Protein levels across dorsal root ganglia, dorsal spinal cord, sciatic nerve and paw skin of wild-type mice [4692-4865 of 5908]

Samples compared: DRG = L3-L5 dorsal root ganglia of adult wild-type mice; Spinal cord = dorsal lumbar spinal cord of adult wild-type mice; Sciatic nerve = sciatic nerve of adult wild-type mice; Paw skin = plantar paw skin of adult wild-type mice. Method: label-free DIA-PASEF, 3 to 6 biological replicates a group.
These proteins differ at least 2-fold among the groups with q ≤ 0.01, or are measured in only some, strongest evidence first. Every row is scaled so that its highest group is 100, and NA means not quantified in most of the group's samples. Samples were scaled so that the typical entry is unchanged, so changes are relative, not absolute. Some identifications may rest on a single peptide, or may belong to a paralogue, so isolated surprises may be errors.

gene_name	name	DRG	Spinal cord	Sciatic nerve	Paw skin
Flnc	Filamin-C	25	44	87	100
Abcd4	Lysosomal cobalamin transporter ABCD4	100	38	74	66
Eef1a1/Eef1a2	Elongation factor 1-alpha 1	61	45	70	100
Smdt1	Essential MCU regulator, mitochondrial	75	100	35	NA
Secisbp2l	Selenocysteine insertion sequence-binding protein 2-like	39	NA	100	NA
Hsdl2	Hydroxysteroid dehydrogenase-like protein 2	100	71	44	72
Ncstn	Nicastrin	62	43	57	100
Eri3	ERI1 exoribonuclease 3	82	100	45	42
Pomk	Protein O-mannose kinase	100	65	36	NA
Fubp1	Far upstream element-binding protein 1	100	48	66	53
Nkiras1	NF-kappa-B inhibitor-interacting Ras-like protein 1	44	100	NA	NA
Tmcc1/Tmcc2	Transmembrane and coiled-coil domains protein 1	34	100	NA	NA
Snrpe	Small nuclear ribonucleoprotein E	100	38	54	85
Ppp1r3e	Protein phosphatase 1 regulatory subunit 3E	37	100	NA	NA
Becn1	Beclin-1	89	100	81	46
Drap1	Dr1-associated corepressor	100	97	42	NA
Mt1	Metallothionein-1	22	100	NA	NA
Uhrf1bp1l		87	100	69	48
Cpn1	Carboxypeptidase N catalytic chain	30	NA	100	41
Ppp1r16b	Protein phosphatase 1 regulatory inhibitor subunit 16B	NA	100	37	NA
Rrp15	RRP15-like protein	36	NA	NA	100
Numbl	Numb-like protein	75	100	76	44
Thnsl2	Threonine synthase-like 2	100	71	78	47
Msi1	RNA-binding protein Musashi homolog 1	46	100	NA	NA
Fgd4	FYVE, RhoGEF and PH domain-containing protein 4	100	NA	39	37
Inpp5e	Phosphatidylinositol polyphosphate 5-phosphatase type IV	35	100	NA	NA
Gnpda1	Glucosamine-6-phosphate deaminase 1	59	100	50	42
Copz1	Coatomer subunit zeta-1	81	50	48	100
Bsdc1	BSD domain-containing protein 1	48	100	62	64
Tpp1	Tripeptidyl-peptidase 1	100	70	41	61
Man2b1	Lysosomal alpha-mannosidase	64	40	53	100
Smco3	Single-pass membrane and coiled-coil domain-containing protein 3	42	NA	100	NA
Bloc1s4	Biogenesis of lysosome-related organelles complex 1 subunit 4	36	76	100	90
D17h6s53e	Uncharacterized protein C6orf47 homolog	41	100	NA	57
Tmcc3	Transmembrane and coiled-coil domain protein 3	100	73	48	44
Optn	Optineurin	100	50	52	NA
Shc2	SHC-transforming protein 2	NA	100	31	NA
Mnat1	CDK-activating kinase assembly factor MAT1	62	33	53	100
Tsfm	Elongation factor Ts, mitochondrial	56	100	39	52
Tbc1d10a	TBC1 domain family member 10A	68	46	54	100
Parn	Poly(A)-specific ribonuclease PARN	70	44	43	100
Ucp3	Putative mitochondrial transporter UCP3	NA	100	26	NA
Tmem87a	Transmembrane protein 87A	100	45	53	96
Gjb1	Gap junction beta-1 protein	35	46	100	NA
Art4	Ecto-ADP-ribosyltransferase 4	39	NA	100	NA
Nras	GTPase NRas	38	46	100	47
Aldh3a2	Aldehyde dehydrogenase family 3 member A2	100	80	99	50
Cyld	Ubiquitin carboxyl-terminal hydrolase CYLD	50	100	76	NA
Actl6b	Actin-like protein 6B	37	100	NA	NA
Sdf2	Stromal cell-derived factor 2	100	44	45	38
Etnk1	Ethanolamine kinase 1	100	44	NA	NA
Hdac6	Protein deacetylase HDAC6	77	100	76	43
Tbc1d1	TBC1 domain family member 1	35	100	NA	NA
Heph	Hephaestin	NA	100	NA	42
Cpt1a	Carnitine O-palmitoyltransferase 1, liver isoform	100	55	49	61
Poldip2	Polymerase delta-interacting protein 2	59	52	100	49
Rnf11	RING finger protein 11	34	100	59	NA
Tubal3	Tubulin alpha chain-like 3	33	98	51	100
Mrps10	Small ribosomal subunit protein uS10m	76	100	46	87
Parl	Presenilin-associated rhomboid-like protein, mitochondrial	61	100	39	87
Atpaf2	ATP synthase mitochondrial F1 complex assembly factor 2	40	100	NA	42
Pid1	PTB-containing, cubilin and LRP1-interacting protein	51	100	33	55
EEF1AKNMT		53	37	46	100
Smarcd1	SWI/SNF-related matrix-associated actin-dependent regulator of chromatin subfamily D member 1	100	64	94	47
Exosc2	Exosome complex component RRP4	81	45	65	100
Khsrp	Far upstream element-binding protein 2	100	47	89	83
Mvb12b	Multivesicular body subunit 12B	42	65	100	NA
Mrc2	C-type mannose receptor 2	45	NA	100	62
Gspt2	Eukaryotic peptide chain release factor GTP-binding subunit ERF3B	71	100	46	50
Ube2r2	Ubiquitin-conjugating enzyme E2 R2	67	50	100	63
Helb	DNA helicase B	26	NA	NA	100
Irf2bp1	Interferon regulatory factor 2-binding protein 1	96	38	38	100
Dcaf1	DDB1- and CUL4-associated factor 1	100	43	63	89
Pgghg	Protein-glucosylgalactosylhydroxylysine glucosidase	37	NA	100	69
Jph3	Junctophilin-3	45	100	NA	NA
Jph2	Junctophilin-2	NA	18	100	45
Nipsnap2	Protein NipSnap homolog 2	51	100	74	41
Man1a1	Mannosyl-oligosaccharide 1,2-alpha-mannosidase IA	NA	NA	34	100
Trappc1	Trafficking protein particle complex subunit 1	81	100	49	60
Atp8a2	Phospholipid-transporting ATPase IB	77	100	45	NA
Tdp2	Tyrosyl-DNA phosphodiesterase 2	NA	28	NA	100
Akap8l	A-kinase anchor protein 8-like	77	100	42	70
Ube2e1	Ubiquitin-conjugating enzyme E2 E1	53	34	NA	100
Mif	Macrophage migration inhibitory factor	59	100	46	34
Nipsnap3b	Protein NipSnap homolog 3B	100	65	75	42
Scn8a	Sodium channel protein type 8 subunit alpha	100	82	42	NA
Mxra7	Matrix-remodeling-associated protein 7	68	45	100	71
Clec2d	C-type lectin domain family 2 member D	35	NA	100	89
Wipi2	WD repeat domain phosphoinositide-interacting protein 2	73	100	84	44
Clcn3	H(+)/Cl(-) exchange transporter 3	41	100	NA	NA
Cutc	Copper homeostasis protein cutC homolog	45	48	51	100
Deptor	DEP domain-containing mTOR-interacting protein	100	48	73	90
Plscr4	Phospholipid scramblase 4	41	NA	100	NA
Pxk	PX domain-containing protein kinase-like protein	45	65	100	41
Stk11	Serine/threonine-protein kinase STK11	46	100	78	NA
Lrrc8c	Volume-regulated anion channel subunit LRRC8C	99	60	100	46
Rcbtb2	RCC1 and BTB domain-containing protein 2	72	39	100	NA
H2az1/H2az2	Histone H2A.Z	97	38	69	100
Ncor1	Nuclear receptor corepressor 1	36	NA	30	100
Ext2	Exostosin-2	100	NA	54	35
Gigyf1	GRB10-interacting GYF protein 1	100	37	NA	NA
Gjc3	Gap junction gamma-3 protein	50	51	100	NA
Soat1	Sterol O-acyltransferase 1	62	35	NA	100
Sugp1	SURP and G-patch domain-containing protein 1	60	43	54	100
Hexa	Beta-hexosaminidase subunit alpha	100	87	88	47
Ifi35	Interferon-induced 35 kDa protein homolog	42	38	100	49
Cpn2	Carboxypeptidase N subunit 2	32	NA	100	42
Hgh1	Protein HGH1 homolog	37	NA	61	100
Mmtag2	Multiple myeloma tumor-associated protein 2 homolog	30	35	NA	100
Lmbrd2	G-protein coupled receptor-associated protein LMBRD2	64	100	42	NA
Iqsec2	IQ motif and SEC7 domain-containing protein 2	45	100	54	NA
Cptp	Ceramide-1-phosphate transfer protein	34	100	NA	NA
Hs1bp3	HCLS1-binding protein 3	54	49	100	64
Fut8	Alpha-(1,6)-fucosyltransferase	100	50	96	NA
Nol6	Nucleolar protein 6	21	21	NA	100
Ptrh2	Peptidyl-tRNA hydrolase 2, mitochondrial	80	100	44	81
Grwd1	Glutamate-rich WD repeat-containing protein 1	39	48	65	100
Senp3	Sentrin-specific protease 3	66	42	NA	100
Cbll1	E3 ubiquitin-protein ligase Hakai	29	NA	NA	100
Lsm12	Protein LSM12	98	62	46	100
Chchd3	MICOS complex subunit Mic19	61	100	73	44
Rnf123	E3 ubiquitin-protein ligase RNF123	56	81	100	46
Nos3	Nitric oxide synthase 3	31	100	33	57
Cybc1	Cytochrome b-245 chaperone 1	100	43	67	52
Eppk1/Plec	Epiplakin	30	NA	68	100
Fxyd6	FXYD domain-containing ion transport regulator 6	NA	100	33	NA
Timm8a1	Mitochondrial import inner membrane translocase subunit Tim8 A	35	100	NA	NA
Pfdn5	Prefoldin subunit 5	100	35	33	NA
F12	Coagulation factor XII	43	NA	100	52
Fmnl3	Formin-like protein 3	74	40	100	NA
Fgl2	Fibroleukin	44	NA	100	NA
Vamp3	Vesicle-associated membrane protein 3	43	100	53	69
Gnal	Guanine nucleotide-binding protein G(olf) subunit alpha	30	100	49	NA
Efemp1	EGF-containing fibulin-like extracellular matrix protein 1	43	NA	100	79
Adgre5	Adhesion G protein-coupled receptor E5	46	63	100	51
Llph	Protein LLP homolog	50	18	NA	100
Palm3	Paralemmin-3	46	100	58	NA
Taok2	Serine/threonine-protein kinase TAO2	69	100	49	54
Wdr4	tRNA (guanine-N(7)-)-methyltransferase non-catalytic subunit WDR4	33	NA	NA	100
Rbm33	RNA-binding protein 33	NA	30	NA	100
Clic6	Chloride intracellular channel protein 6	29	NA	100	76
Nanp	N-acylneuraminate-9-phosphatase	43	100	58	NA
Pigt	GPI-anchor transamidase component PIGT	100	49	NA	NA
Cnnm2	Metal transporter CNNM2	43	100	75	NA
Cplx2	Complexin-2	75	100	29	NA
Fam185a	Protein FAM185A	42	100	NA	NA
Acss1	Acetyl-coenzyme A synthetase 2-like, mitochondrial	45	98	100	51
Arhgap21	Rho GTPase-activating protein 21	45	100	66	51
Dpm1	Dolichol-phosphate mannosyltransferase subunit 1	66	60	47	100
Sec61b	Protein transport protein Sec61 subunit beta	88	44	49	100
Phka1	Phosphorylase b kinase regulatory subunit alpha, skeletal muscle isoform	100	43	65	21
Rell1	RELT-like protein 1	62	44	100	75
Stx5	Syntaxin-5	100	56	46	79
Evc	EvC complex member EVC	38	NA	100	NA
Ddx31	ATP-dependent DNA helicase DDX31	52	NA	31	100
Prps2	Ribose-phosphate pyrophosphokinase 2	64	93	100	42
Psmd13	26S proteasome non-ATPase regulatory subunit 13	65	58	49	100
Clcn7	H(+)/Cl(-) exchange transporter 7	97	100	70	40
Hgs	Hepatocyte growth factor-regulated tyrosine kinase substrate	89	100	86	48
Trim16	Tripartite motif-containing protein 16	57	49	100	60
Irgm1	Immunity-related GTPase family M protein 1	97	85	100	45
Jchain	Immunoglobulin J chain	32	NA	100	NA
Acaa1a	3-ketoacyl-CoA thiolase A, peroxisomal	89	48	87	100
Cpped1	Serine/threonine-protein phosphatase CPPED1	47	80	83	100
Prex1	Phosphatidylinositol 3,4,5-trisphosphate-dependent Rac exchanger 1 protein	45	100	NA	NA
Pfkfb4	6-phosphofructo-2-kinase/fructose-2,6-bisphosphatase 4	42	NA	100	NA
Mal2	Protein MAL2	30	100	51	NA
Nacc2	Nucleus accumbens-associated protein 2	100	77	41	NA
Armc6	Armadillo repeat-containing protein 6	80	85	100	46
Slc7a6	Y+L amino acid transporter 2	34	59	40	100
Bloc1s1	Biogenesis of lysosome-related organelles complex 1 subunit 1	62	34	100	NA
Gna14	Guanine nucleotide-binding protein subunit alpha-14	100	44	98	NA
Cct2	T-complex protein 1 subunit beta	100	71	59	48
Uhrf2	E3 ubiquitin-protein ligase UHRF2	32	NA	60	100